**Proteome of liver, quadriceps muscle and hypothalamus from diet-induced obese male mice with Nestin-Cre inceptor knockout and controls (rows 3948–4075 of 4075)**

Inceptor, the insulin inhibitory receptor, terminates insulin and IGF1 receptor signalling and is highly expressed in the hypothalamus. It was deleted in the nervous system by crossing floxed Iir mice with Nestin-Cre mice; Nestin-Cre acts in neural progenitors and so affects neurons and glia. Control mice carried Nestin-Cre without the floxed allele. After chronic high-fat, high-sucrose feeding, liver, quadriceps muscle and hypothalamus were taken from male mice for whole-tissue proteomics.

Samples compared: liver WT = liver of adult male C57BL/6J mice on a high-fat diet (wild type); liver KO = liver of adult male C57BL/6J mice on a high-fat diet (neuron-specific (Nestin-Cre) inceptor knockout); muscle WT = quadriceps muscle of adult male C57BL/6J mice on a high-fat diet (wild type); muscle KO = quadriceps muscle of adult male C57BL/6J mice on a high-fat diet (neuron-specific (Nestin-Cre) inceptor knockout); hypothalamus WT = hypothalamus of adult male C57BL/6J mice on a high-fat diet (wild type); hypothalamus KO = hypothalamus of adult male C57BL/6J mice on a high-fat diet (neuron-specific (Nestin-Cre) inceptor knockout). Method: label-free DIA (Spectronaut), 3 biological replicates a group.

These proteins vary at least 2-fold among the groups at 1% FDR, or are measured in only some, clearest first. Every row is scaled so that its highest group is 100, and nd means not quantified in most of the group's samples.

| gene name | name | liver WT | liver KO | muscle WT | muscle KO | hypothalamus WT | hypothalamus KO |
| --- | --- | --- | --- | --- | --- | --- | --- |
| Akr1c20 | Aldo_ket_red domain-containing protein | 89 | 100 | nd | nd | nd | nd |
| Ntrk2 | BDNF/NT-3 growth factors receptor | nd | nd | nd | nd | 87 | 100 |
| Gdap1l1 | Ganglioside-induced differentiation-associated protein 1-like 1 | nd | nd | nd | nd | 100 | 90 |
| Atp6ap2 | Renin receptor | nd | nd | nd | nd | 88 | 100 |
| Dlgap3 | Disks large-associated protein 3 | nd | nd | nd | nd | 100 | 87 |
| Rtn1 | Reticulon-1 | nd | nd | nd | nd | 88 | 100 |
| Agmo | Alkylglycerol monooxygenase | 100 | 95 | nd | nd | nd | nd |
| Cacng6 | Voltage-dependent calcium channel gamma-6 subunit | nd | nd | 100 | 87 | nd | nd |
| Hsd3b3 | 3 beta-hydroxysteroid dehydrogenase/Delta 5-->4-isomerase type 3 | 87 | 100 | nd | nd | nd | nd |
| Fgf12 | Fibroblast growth factor 12 | nd | nd | nd | nd | 100 | 89 |
| Ugt2b36 | UDP-glucuronosyltransferase | 100 | 96 | nd | nd | nd | nd |
| Sgtb | Small glutamine-rich tetratricopeptide repeat-containing protein beta | nd | nd | nd | nd | 89 | 100 |
| Vsnl1 | Visinin-like protein 1 | nd | nd | nd | nd | 89 | 100 |
| Ccdc92 | Coiled-coil domain-containing protein 92 | nd | nd | nd | nd | 100 | 97 |
| Myh3 | Myosin-3 | nd | nd | 100 | 96 | nd | nd |
| Gng3 | Guanine nucleotide-binding protein G(I)/G(S)/G(O) subunit gamma-3 | nd | nd | nd | nd | 88 | 100 |
| Lin7b | Protein lin-7 homolog B | nd | nd | nd | nd | 100 | 91 |
| Gnaz | Guanine nucleotide-binding protein G(z) subunit alpha | nd | nd | nd | nd | 100 | 96 |
| Elfn2 | Protein phosphatase 1 regulatory subunit 29 | nd | nd | nd | nd | 100 | 95 |
| Snap91 | Clathrin coat assembly protein AP180 | nd | nd | nd | nd | 97 | 100 |
| Frmd4a | FERM domain-containing protein 4A | nd | nd | nd | nd | 92 | 100 |
| Klhl31 | Kelch-like protein 31 | nd | nd | 98 | 100 | nd | nd |
| Lsmem2 | Leucine-rich single-pass membrane protein 2 | nd | nd | 100 | 89 | nd | nd |
| Dhfr | Dihydrofolate reductase | 100 | 94 | nd | nd | nd | nd |
| Pmch | Pro-MCH | nd | nd | nd | nd | 90 | 100 |
| Hspb2 | Heat shock protein beta-2 | nd | nd | 100 | 90 | nd | nd |
| Fsd1 | Fibronectin type III and SPRY domain-containing protein 1 | nd | nd | nd | nd | 100 | 99 |
| Ptpn5 | Tyrosine-protein phosphatase non-receptor type 5 | nd | nd | nd | nd | 91 | 100 |
| Ttc36 | Tetratricopeptide repeat protein 36 | 100 | 91 | nd | nd | nd | nd |
| Lamp5 | Lysosome-associated membrane glycoprotein 5 | nd | nd | nd | nd | 100 | 92 |
| Syt7 | Isoform of Q9R0N7, Synaptotagmin-7 | nd | nd | nd | nd | 92 | 100 |
| Pex11a | Peroxisomal membrane protein 11A | 100 | 95 | nd | nd | nd | nd |
| Rap1gap2 | Rap1 GTPase-activating protein 2 | nd | nd | nd | nd | 100 | 94 |
| Nova1 | RNA-binding protein Nova-1 | nd | nd | nd | nd | 91 | 100 |
| Gal | Galanin peptides | nd | nd | nd | nd | 100 | 93 |
| Slc6a9 | Sodium- and chloride-dependent glycine transporter 1 | nd | nd | nd | nd | 91 | 100 |
| Calb1 | Calbindin | nd | nd | nd | nd | 100 | 93 |
| Ptprz1 | Receptor-type tyrosine-protein phosphatase zeta | nd | nd | nd | nd | 92 | 100 |
| Mog | Myelin-oligodendrocyte glycoprotein | nd | nd | nd | nd | 99 | 100 |
| Smpx | Small muscular protein | nd | nd | 100 | 93 | nd | nd |
| Cldn11 | Claudin-11 | nd | nd | nd | nd | 93 | 100 |
| Vamp2 | Vesicle-associated membrane protein 2 | nd | nd | nd | nd | 94 | 100 |
| Lgi1 | Leucine-rich glioma-inactivated protein 1 | nd | nd | nd | nd | 93 | 100 |
| Nlgn2 | Neuroligin-2 | nd | nd | nd | nd | 94 | 100 |
| Tcap | Telethonin | nd | nd | 100 | 94 | nd | nd |
| Nrip2 | Nuclear receptor-interacting protein 2 | nd | nd | nd | nd | 100 | 93 |
| Selenom | Selenoprotein M | nd | nd | nd | nd | 98 | 100 |
| Plcxd3 | PI-PLC X domain-containing protein 3 | nd | nd | nd | nd | 99 | 100 |
| Rasal1 | RasGAP-activating-like protein 1 | nd | nd | nd | nd | 99 | 100 |
| Cspg5 | Chondroitin sulfate proteoglycan 5 | nd | nd | nd | nd | 92 | 100 |
| Syp | Synaptophysin | nd | nd | nd | nd | 94 | 100 |
| Arhgap44 | Rho GTPase-activating protein 44 | nd | nd | nd | nd | 93 | 100 |
| Avp | Vasopressin-neurophysin 2-copeptin | nd | nd | nd | nd | 100 | 94 |
| Fxyd6 | FXYD domain-containing ion transport regulator 6 | nd | nd | nd | nd | 93 | 100 |
| Clstn1 | Calsyntenin-1 | nd | nd | nd | nd | 93 | 100 |
| Gpm6b | Neuronal membrane glycoprotein M6-b | nd | nd | nd | nd | 94 | 100 |
| Gm49510 | Gm49510 readthrough, Predicted gene, 49510 | nd | nd | nd | nd | 93 | 100 |
| Pcsk1 | Neuroendocrine convertase 1 | nd | nd | nd | nd | 98 | 100 |
| Pak1 | Isoform of O88643, Non-specific serine/threonine protein kinase | nd | nd | nd | nd | 98 | 100 |
| Myoz1 | Myozenin-1 | nd | nd | 98 | 100 | nd | nd |
| Cadm2 | Cell adhesion molecule 2 | nd | nd | nd | nd | 95 | 100 |
| Stx6 | Syntaxin-6 | nd | nd | nd | nd | 94 | 100 |
| Necab2 | N-terminal EF-hand calcium-binding protein 2 | nd | nd | nd | nd | 100 | 99 |
| Gabra1 | Gamma-aminobutyric acid receptor subunit alpha-1 | nd | nd | nd | nd | 95 | 100 |
| Gpr37l1 | G-protein coupled receptor 37-like 1 | nd | nd | nd | nd | 95 | 100 |
| Sv2b | Synaptic vesicle glycoprotein 2B | nd | nd | nd | nd | 99 | 100 |
| Rims1 | Regulating synaptic membrane exocytosis protein 1 | nd | nd | nd | nd | 98 | 100 |
| Pcsk1n | ProSAAS | nd | nd | nd | nd | 94 | 100 |
| Rgs7 | Isoform of O54829, Regulator of G-protein-signaling 7 | nd | nd | nd | nd | 100 | 94 |
| Gng2 | Guanine nucleotide-binding protein G(I)/G(S)/G(O) subunit gamma-2 | nd | nd | nd | nd | 94 | 100 |
| Slc25a18 | Mitochondrial glutamate carrier 2 | nd | nd | nd | nd | 94 | 100 |
| Ca5a | Carbonic anhydrase 5A, mitochondrial | 95 | 100 | nd | nd | nd | nd |
| Cpne6 | Copine-6 | nd | nd | nd | nd | 100 | 97 |
| Prrt1 | Proline-rich transmembrane protein 1 | nd | nd | nd | nd | 95 | 100 |
| Slc32a1 | Vesicular inhibitory amino acid transporter | nd | nd | nd | nd | 95 | 100 |
| Elavl3 | ELAV-like protein 3 | nd | nd | nd | nd | 100 | 95 |
| Acsm1 | Acyl-coenzyme A synthetase ACSM1, mitochondrial | 100 | 99 | nd | nd | nd | nd |
| Ap3m2 | AP-3 complex subunit mu-2 | nd | nd | nd | nd | 100 | 96 |
| Hepacam | Hepatic and glial cell adhesion molecule | nd | nd | nd | nd | 95 | 100 |
| MGI:1915066 | Uncharacterized protein C4orf54 homolog | nd | nd | 95 | 100 | nd | nd |
| Chga | Chromogranin-A | nd | nd | nd | nd | 96 | 100 |
| Igsf1 | Immunoglobulin superfamily member 1 | nd | nd | nd | nd | 99 | 100 |
| Vnn1 | Pantetheinase | 100 | 98 | nd | nd | nd | nd |
| Tmem163 | Transmembrane protein 163 | nd | nd | nd | nd | 100 | 96 |
| Kcna6 | Potassium voltage-gated channel subfamily A member 6 | nd | nd | nd | nd | 96 | 100 |
| Nrxn2 | Neurexin-2 | nd | nd | nd | nd | 100 | 96 |
| Ptpdc1 | Protein tyrosine phosphatase domain-containing protein 1 | nd | nd | nd | nd | 97 | 100 |
| Elavl2 | ELAV-like protein 2 | nd | nd | nd | nd | 96 | 100 |
| Slc6a7 | Sodium-dependent proline transporter | nd | nd | nd | nd | 97 | 100 |
| Gad1 | Glutamate decarboxylase 1 | nd | nd | nd | nd | 100 | 96 |
| Sst | Somatostatin | nd | nd | nd | nd | 97 | 100 |
| Phactr1 | Phosphatase and actin regulator 1 | nd | nd | nd | nd | 100 | 97 |
| Slc1a4 | Neutral amino acid transporter A | nd | nd | nd | nd | 96 | 100 |
| Mypn | Myopalladin | nd | nd | 97 | 100 | nd | nd |
| Reep2 | Receptor expression-enhancing protein 2 | nd | nd | nd | nd | 99 | 100 |
| Macrod2 | ADP-ribose glycohydrolase MACROD2 | nd | nd | nd | nd | 100 | 97 |
| C2cd4c | C2 calcium-dependent domain-containing protein 4C | nd | nd | nd | nd | 97 | 100 |
| Brsk2 | Serine/threonine-protein kinase BRSK2 | nd | nd | nd | nd | 97 | 100 |
| Opcml | Opioid-binding protein/cell adhesion molecule-like | nd | nd | nd | nd | 97 | 100 |
| Sez6l2 | Seizure 6-like protein 2 | nd | nd | nd | nd | 97 | 100 |
| Kcnd3 | A-type voltage-gated potassium channel KCND3 | nd | nd | nd | nd | 97 | 100 |
| Gria2 | Glutamate receptor 2 | nd | nd | nd | nd | 100 | 97 |
| Gstp3 | GST class-pi | 100 | 98 | nd | nd | nd | nd |
| Sult4a1 | Sulfotransferase 4A1 | nd | nd | nd | nd | 100 | 98 |
| Rab3a | Ras-related protein Rab-3A | nd | nd | nd | nd | 97 | 100 |
| Apobec2 | C->U-editing enzyme APOBEC-2 | nd | nd | 98 | 100 | nd | nd |
| Adcyap1r1 | Pituitary adenylate cyclase-activating polypeptide type I receptor | nd | nd | nd | nd | 98 | 100 |
| Prrt2 | Proline-rich transmembrane protein 2 | nd | nd | nd | nd | 98 | 100 |
| Prrt3 | Proline-rich transmembrane protein 3 | nd | nd | nd | nd | 100 | 99 |
| Grm3 | Metabotropic glutamate receptor 3 | nd | nd | nd | nd | 100 | 100 |
| Grm2 | Metabotropic glutamate receptor 2 | nd | nd | nd | nd | 99 | 100 |
| Rph3a | Rabphilin-3A | nd | nd | nd | nd | 100 | 100 |
| Wasf1 | Actin-binding protein WASF1 | nd | nd | nd | nd | 100 | 100 |
| Bmerb1 | bMERB domain-containing protein 1 | nd | nd | nd | nd | 100 | 100 |
| Nptx1 | Neuronal pentraxin-1 | nd | nd | nd | nd | 99 | 100 |
| Phf24 | PHD finger protein 24 | nd | nd | nd | nd | 99 | 100 |
| Gng13 | Guanine nucleotide-binding protein G(I)/G(S)/G(O) subunit gamma-13 | nd | nd | nd | nd | 100 | 99 |
| Scamp5 | Secretory carrier-associated membrane protein 5 | nd | nd | nd | nd | 100 | 99 |
| Pde1b | Dual specificity calcium/calmodulin-dependent 3',5'-cyclic nucleotide phosphodiesterase 1B | nd | nd | nd | nd | 99 | 100 |
| Slc6a17 | Sodium-dependent neutral amino acid transporter SLC6A17 | nd | nd | nd | nd | 99 | 100 |
| Camk4 | Calcium/calmodulin-dependent protein kinase type IV | nd | nd | nd | nd | 100 | 100 |
| Igsf21 | Immunoglobulin superfamily member 21 | nd | nd | nd | nd | 100 | 100 |
| Map6d1 | MAP6 domain-containing protein 1 | nd | nd | nd | nd | 99 | 100 |
| Rab9b | Ras-related protein Rab-9B | nd | nd | nd | nd | 100 | 100 |
| Slco1b2 | Solute carrier organic anion transporter family member 1B2 | 100 | 100 | nd | nd | nd | nd |
| Amph | Amphiphysin | nd | nd | nd | nd | 100 | 100 |
| Ncs1 | Neuronal calcium sensor 1 | nd | nd | nd | nd | 100 | 100 |
| Amer2 | APC membrane recruitment protein 2 | nd | nd | nd | nd | 100 | 100 |